# Plasma sphingolipids in human patients with normal liver, steatosis, NASH or cirrhosis

Blood plasma was taken during surgery from adults whose liver biopsies showed normal histology, steatosis, nonalcoholic steatohepatitis (NASH) or cirrhosis. Sphingolipids were measured by targeted tandem mass spectrometry: sphingomyelins, ceramides, hexosylceramides, and 1-deoxyceramides. The 1-deoxyceramides are atypical ceramides built on a sphingoid base made from alanine instead of serine.

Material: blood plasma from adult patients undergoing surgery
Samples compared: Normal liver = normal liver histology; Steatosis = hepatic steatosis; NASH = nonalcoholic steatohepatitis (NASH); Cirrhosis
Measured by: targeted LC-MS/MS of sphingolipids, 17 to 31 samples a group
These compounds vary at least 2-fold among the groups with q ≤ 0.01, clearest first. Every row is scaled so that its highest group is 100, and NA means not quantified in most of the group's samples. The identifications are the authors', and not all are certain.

{"compound": "SM 18:1;O2/18:1", "Normal liver": 99, "Steatosis": 91, "NASH": 100, "Cirrhosis": 33}
{"compound": "Cer with a 18:0 acyl chain", "Normal liver": 80, "Steatosis": 84, "NASH": 100, "Cirrhosis": 33}
{"compound": "SM 18:1;O2/20:0", "Normal liver": 87, "Steatosis": 90, "NASH": 100, "Cirrhosis": 32}
{"compound": "SM 18:1;O2/18:0", "Normal liver": 83, "Steatosis": 85, "NASH": 100, "Cirrhosis": 33}
{"compound": "Cer 18:0;O/18:0", "Normal liver": 68, "Steatosis": 83, "NASH": 100, "Cirrhosis": 28}
{"compound": "Cer 18:1;O2/24:0", "Normal liver": 89, "Steatosis": 86, "NASH": 100, "Cirrhosis": 36}
{"compound": "SM 18:1;O2/22:0", "Normal liver": 80, "Steatosis": 77, "NASH": 100, "Cirrhosis": 34}
{"compound": "Cer 18:1;O2/22:0", "Normal liver": 79, "Steatosis": 84, "NASH": 100, "Cirrhosis": 37}
{"compound": "Cer 18:0;O/22:0", "Normal liver": 87, "Steatosis": 84, "NASH": 100, "Cirrhosis": 32}
{"compound": "SM 18:0;O2/18:0", "Normal liver": 67, "Steatosis": 76, "NASH": 100, "Cirrhosis": 40}
{"compound": "SM 18:0;O2/22:0", "Normal liver": 76, "Steatosis": 71, "NASH": 100, "Cirrhosis": 37}
{"compound": "Cer 18:0;O/24:0", "Normal liver": 68, "Steatosis": 60, "NASH": 100, "Cirrhosis": 29}
{"compound": "Cer 18:0;O/20:0", "Normal liver": 78, "Steatosis": 97, "NASH": 100, "Cirrhosis": 39}
{"compound": "Cer 18:1;O/26:1", "Normal liver": 39, "Steatosis": 23, "NASH": 41, "Cirrhosis": 100}
{"compound": "SM 18:1;O2/24:0", "Normal liver": 73, "Steatosis": 69, "NASH": 100, "Cirrhosis": 44}
{"compound": "SM 18:0;O2/24:0", "Normal liver": 81, "Steatosis": 80, "NASH": 100, "Cirrhosis": 43}
{"compound": "GlcCer 18:1;O2/26:1", "Normal liver": 40, "Steatosis": 51, "NASH": 47, "Cirrhosis": 100}
{"compound": "HexCer 18:1;O2/24:1", "Normal liver": 56, "Steatosis": 47, "NASH": 60, "Cirrhosis": 100}
{"compound": "HexCer 18:1;O2/26:1", "Normal liver": 45, "Steatosis": 57, "NASH": 53, "Cirrhosis": 100}
{"compound": "GlcCer 18:1;O2/24:1", "Normal liver": 51, "Steatosis": 45, "NASH": 49, "Cirrhosis": 100}
{"compound": "GlcCer 18:1;O2/26:0", "Normal liver": 48, "Steatosis": 46, "NASH": 44, "Cirrhosis": 100}

Most sphingomyelins and ceramides, including 1-deoxy species (written here with an 18:0;O base), peak in NASH and fall to roughly a third to under half of that level in cirrhosis. In contrast, the ceramide Cer 18:1;O/26:1 and hexosylceramides and glucosylceramides with very long 24:1, 26:0 and 26:1 chains are highest in cirrhosis.